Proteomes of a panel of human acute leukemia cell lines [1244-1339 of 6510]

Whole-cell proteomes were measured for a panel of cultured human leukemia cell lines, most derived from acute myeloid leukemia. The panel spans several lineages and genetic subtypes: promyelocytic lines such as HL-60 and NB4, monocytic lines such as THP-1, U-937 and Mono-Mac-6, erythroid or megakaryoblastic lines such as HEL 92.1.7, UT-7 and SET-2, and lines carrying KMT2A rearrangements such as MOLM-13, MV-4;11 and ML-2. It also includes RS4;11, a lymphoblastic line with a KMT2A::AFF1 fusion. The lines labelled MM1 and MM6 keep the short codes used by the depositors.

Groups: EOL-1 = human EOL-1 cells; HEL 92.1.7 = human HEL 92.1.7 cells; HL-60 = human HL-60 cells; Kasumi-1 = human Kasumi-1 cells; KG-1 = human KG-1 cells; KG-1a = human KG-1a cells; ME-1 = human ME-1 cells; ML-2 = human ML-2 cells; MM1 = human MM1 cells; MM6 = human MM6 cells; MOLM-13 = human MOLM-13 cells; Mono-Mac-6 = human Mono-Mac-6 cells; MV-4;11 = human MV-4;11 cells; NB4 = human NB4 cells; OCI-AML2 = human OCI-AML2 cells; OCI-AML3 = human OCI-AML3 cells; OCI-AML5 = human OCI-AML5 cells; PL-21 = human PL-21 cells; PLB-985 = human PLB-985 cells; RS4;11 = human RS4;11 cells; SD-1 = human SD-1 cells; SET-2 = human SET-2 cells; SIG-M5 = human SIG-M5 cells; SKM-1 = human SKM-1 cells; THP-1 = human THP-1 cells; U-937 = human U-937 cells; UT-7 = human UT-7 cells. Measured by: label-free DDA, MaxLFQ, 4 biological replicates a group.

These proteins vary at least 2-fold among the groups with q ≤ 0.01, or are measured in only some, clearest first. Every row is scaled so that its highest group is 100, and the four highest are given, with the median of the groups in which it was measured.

* SEPTIN1: SD-1 (100), RS4;11 (52), SET-2 (28), OCI-AML2 (22), median of 9 (18)
* CARS2: PLB-985 (100), HL-60 (87), U-937 (80), ML-2 (72), median of 27 (51)
* DPP9: UT-7 (100), MV-4;11 (82), MOLM-13 (80), EOL-1 (79), median of 27 (50)
* TWF1: HEL 92.1.7 (100), NB4 (53), OCI-AML3 (52), UT-7 (51), median of 26 (31)
* GGA3: MM6 (100), Mono-Mac-6 (71), MM1 (62), OCI-AML3 (61), median of 27 (31)
* THYN1: ME-1 (100), HEL 92.1.7 (67), KG-1a (57), MM1 (49), median of 27 (28)
* NAGA: OCI-AML2 (100), OCI-AML3 (96), MM1 (74), THP-1 (74), median of 27 (42)
* TRUB1: RS4;11 (100), NB4 (56), HL-60 (45), ME-1 (43), median of 27 (30)
* CTSA: Mono-Mac-6 (100), U-937 (99), MM1 (87), PL-21 (76), median of 27 (37)
* PLPBP: KG-1 (100), KG-1a (56), ME-1 (55), MOLM-13 (44), median of 27 (25)
* NDUFV1: HL-60 (100), MOLM-13 (78), MV-4;11 (71), SIG-M5 (63), median of 27 (40)
* PLK1: SKM-1 (100), KG-1 (94), U-937 (84), OCI-AML5 (76), median of 27 (48)
* COX20: SKM-1 (100), Kasumi-1 (95), OCI-AML3 (78), KG-1 (73), median of 25 (47)
* SKIC2: ME-1 (100), ML-2 (97), MM1 (94), THP-1 (84), median of 26 (63)
* DPYD: KG-1a (100), OCI-AML3 (90), MV-4;11 (62), HL-60 (42), median of 25 (15)
* UBL5: UT-7 (100), NB4 (78), EOL-1 (59), MM6 (50), median of 27 (30)
* NIPSNAP1: Kasumi-1 (100), SET-2 (59), OCI-AML3 (51), NB4 (49), median of 25 (26)
* HDDC2: RS4;11 (100), OCI-AML5 (96), OCI-AML2 (92), OCI-AML3 (68), median of 27 (40)
* MARS2: HL-60 (100), U-937 (66), SIG-M5 (63), NB4 (62), median of 27 (41)
* SHC1: PL-21 (100), OCI-AML3 (98), OCI-AML5 (78), SIG-M5 (69), median of 26 (41)
* ATOX1: OCI-AML2 (100), PLB-985 (95), OCI-AML3 (77), OCI-AML5 (72), median of 27 (41)
* SH3GLB1: UT-7 (100), HEL 92.1.7 (90), SET-2 (87), ME-1 (78), median of 27 (34)
* CHD3: RS4;11 (100), OCI-AML2 (48), MOLM-13 (36), OCI-AML5 (27), median of 27 (18)
* SOD2: HL-60 (100), KG-1 (80), KG-1a (66), EOL-1 (63), median of 27 (34)
* IRF2BP2: OCI-AML2 (100), OCI-AML3 (94), SIG-M5 (75), THP-1 (69), median of 27 (51)
* ADD3: Mono-Mac-6 (100), MM6 (89), ME-1 (72), NB4 (65), median of 26 (45)
* OVCA2: OCI-AML5 (100), MV-4;11 (96), OCI-AML2 (96), OCI-AML3 (94), median of 26 (43)
* ZMYM2: HL-60 (100), HEL 92.1.7 (93), THP-1 (89), ML-2 (64), median of 27 (44)
* DOK1: Kasumi-1 (100), OCI-AML5 (77), KG-1 (75), SD-1 (75), median of 27 (44)
* HEBP1: PL-21 (100), SET-2 (96), UT-7 (85), ML-2 (63), median of 26 (34)
* APOBEC3C: SD-1 (100), UT-7 (48), MV-4;11 (42), OCI-AML3 (38), median of 25 (28)
* ATF1: HEL 92.1.7 (100), SIG-M5 (72), OCI-AML2 (68), SET-2 (66), median of 26 (51)
* PNP: OCI-AML5 (100), SIG-M5 (55), PLB-985 (44), U-937 (37), median of 27 (26)
* TIMM21: HL-60 (100), PLB-985 (47), ME-1 (46), U-937 (46), median of 27 (29)
* DAP: OCI-AML3 (100), MM1 (81), PL-21 (70), MM6 (66), median of 27 (25)
* SPC24: UT-7 (100), THP-1 (84), HEL 92.1.7 (76), SKM-1 (72), median of 27 (46)
* GFUS: KG-1 (100), U-937 (57), MOLM-13 (54), MV-4;11 (47), median of 27 (31)
* TMEM109: HL-60 (100), ME-1 (58), ML-2 (41), KG-1a (41), median of 27 (29)
* TRAPPC3: SET-2 (100), Mono-Mac-6 (47), SKM-1 (41), MM1 (39), median of 27 (32)
* MRPL23: HL-60 (100), PLB-985 (60), SD-1 (50), SIG-M5 (43), median of 27 (35)
* SEPTIN6: ME-1 (100), KG-1a (100), KG-1 (79), RS4;11 (69), median of 27 (42)
* GNG5: SKM-1 (100), MM1 (91), ME-1 (84), THP-1 (80), median of 27 (61)
* NFS1: HL-60 (100), ML-2 (53), SD-1 (51), PLB-985 (49), median of 27 (34)
* NUMB: OCI-AML2 (100), OCI-AML3 (98), SD-1 (92), KG-1a (91), median of 27 (58)
* NHERF1: Kasumi-1 (100), KG-1a (97), KG-1 (93), U-937 (92), median of 27 (59)
* TIMM8A: U-937 (100), Mono-Mac-6 (71), SIG-M5 (67), MM1 (66), median of 27 (41)
* VPS35L: HL-60 (100), ML-2 (95), MM1 (86), OCI-AML3 (83), median of 27 (65)
* TOMM7: HL-60 (100), PLB-985 (47), KG-1 (46), KG-1a (45), median of 27 (29)
* AGTRAP: Mono-Mac-6 (100), OCI-AML3 (64), SKM-1 (62), ML-2 (62), median of 23 (42)
* IGFBP4: UT-7 (100), OCI-AML5 (18), Kasumi-1 (15), NB4 (12), median of 7 (12)
* NUDT1: PLB-985 (100), OCI-AML2 (63), OCI-AML3 (45), OCI-AML5 (44), median of 27 (30)
* CENPV: NB4 (100), MOLM-13 (94), RS4;11 (88), SET-2 (70), median of 27 (45)
* NDUFB1: HL-60 (100), EOL-1 (53), MM1 (51), OCI-AML3 (49), median of 27 (31)
* SUPV3L1: HL-60 (100), Kasumi-1 (56), ME-1 (49), PLB-985 (45), median of 27 (24)
* ZYX: NB4 (100), OCI-AML5 (95), PL-21 (95), SKM-1 (89), median of 27 (53)
* MTMR12: SET-2 (100), UT-7 (87), OCI-AML3 (81), RS4;11 (62), median of 25 (26)
* SHMT2: HL-60 (100), ML-2 (53), SIG-M5 (46), SD-1 (43), median of 27 (31)
* TMX4: MM1 (100), RS4;11 (93), HL-60 (92), ME-1 (91), median of 26 (40)
* IDH1: PL-21 (100), Mono-Mac-6 (99), MM6 (82), OCI-AML3 (75), median of 27 (34)
* PGRMC2: HL-60 (100), SET-2 (51), ME-1 (49), ML-2 (41), median of 27 (28)
* GPCPD1: MOLM-13 (100), MM1 (71), THP-1 (57), MV-4;11 (47), median of 24 (19)
* ALG11: HL-60 (100), ML-2 (51), PLB-985 (42), THP-1 (40), median of 27 (25)
* EIF4EBP2: NB4 (100), OCI-AML2 (86), Mono-Mac-6 (84), RS4;11 (80), median of 25 (50)
* CUTC: Kasumi-1 (100), PLB-985 (85), HL-60 (69), NB4 (57), median of 27 (40)
* MOGS: HL-60 (100), NB4 (72), EOL-1 (48), Kasumi-1 (45), median of 27 (30)
* PPM1F: HEL 92.1.7 (100), RS4;11 (87), SET-2 (84), Kasumi-1 (78), median of 27 (43)
* NCAPG2: THP-1 (100), RS4;11 (66), ML-2 (66), OCI-AML3 (61), median of 27 (41)
* PAPSS1: EOL-1 (100), PL-21 (92), ML-2 (70), MOLM-13 (70), median of 27 (41)
* ITGB7: SD-1 (100), MM1 (20), SET-2 (18), OCI-AML2 (11), median of 14 (9)
* TMBIM6: MM1 (100), ML-2 (73), THP-1 (68), Mono-Mac-6 (59), median of 26 (39)
* F10: ML-2 (100), RS4;11 (17), Kasumi-1 (16), HL-60 (13), median of 9 (7)
* PIGK: HL-60 (100), ML-2 (61), THP-1 (56), ME-1 (54), median of 27 (40)
* STK17B: NB4 (100), SD-1 (41), SKM-1 (38), HL-60 (26), median of 22 (20)
* APIP: OCI-AML5 (100), KG-1a (90), KG-1 (87), UT-7 (81), median of 27 (54)
* FLI1: KG-1a (100), ME-1 (98), OCI-AML5 (70), HEL 92.1.7 (61), median of 27 (35)
* RALB: SKM-1 (100), U-937 (88), ME-1 (75), MOLM-13 (74), median of 27 (41)
* SLC25A20: SET-2 (100), ME-1 (94), KG-1a (86), Kasumi-1 (86), median of 27 (39)
* RIDA: SIG-M5 (100), KG-1 (95), MOLM-13 (92), KG-1a (83), median of 26 (31)
* ABCB1: KG-1a (100), HEL 92.1.7 (30), SET-2 (18), ME-1 (12), median of 10 (3)
* C11orf54: KG-1a (100), SET-2 (60), Mono-Mac-6 (56), KG-1 (48), median of 27 (23)
* MCFD2: Mono-Mac-6 (100), HL-60 (86), ME-1 (63), SET-2 (61), median of 27 (39)
* DDAH1: Kasumi-1 (100), KG-1 (51), OCI-AML5 (47), SKM-1 (36), median of 12 (15)
* PTPRE: Kasumi-1 (100), OCI-AML2 (94), MOLM-13 (86), PL-21 (76), median of 23 (32)
* RILPL2: NB4 (100), OCI-AML2 (79), ML-2 (58), SIG-M5 (53), median of 27 (34)
* TRAFD1: SET-2 (100), ML-2 (85), SD-1 (79), HEL 92.1.7 (76), median of 27 (48)
* CASP7: SD-1 (100), SKM-1 (98), SET-2 (93), KG-1a (79), median of 26 (35)
* TMEM43: HL-60 (100), MM1 (67), MM6 (65), ME-1 (52), median of 27 (40)
* KMT2A: KG-1a (100), ME-1 (40), RS4;11 (37), HEL 92.1.7 (33), median of 27 (19)
* TLE3: KG-1 (100), KG-1a (99), U-937 (87), UT-7 (77), median of 27 (36)
* OSTC: HL-60 (100), ME-1 (68), EOL-1 (65), PLB-985 (61), median of 24 (33)
* CASP6: Kasumi-1 (100), EOL-1 (77), SET-2 (64), HL-60 (57), median of 25 (26)
* AARS1: HEL 92.1.7 (100), SET-2 (95), MV-4;11 (89), RS4;11 (79), median of 27 (53)
* ELMO1: ME-1 (100), OCI-AML5 (81), KG-1 (76), PL-21 (74), median of 27 (42)
* STUB1: MM6 (100), Mono-Mac-6 (89), UT-7 (86), MV-4;11 (79), median of 27 (52)
* RIOK2: EOL-1 (100), U-937 (72), SD-1 (63), OCI-AML5 (50), median of 25 (31)
* KDM3B: THP-1 (100), OCI-AML3 (100), OCI-AML2 (95), MOLM-13 (94), median of 27 (71)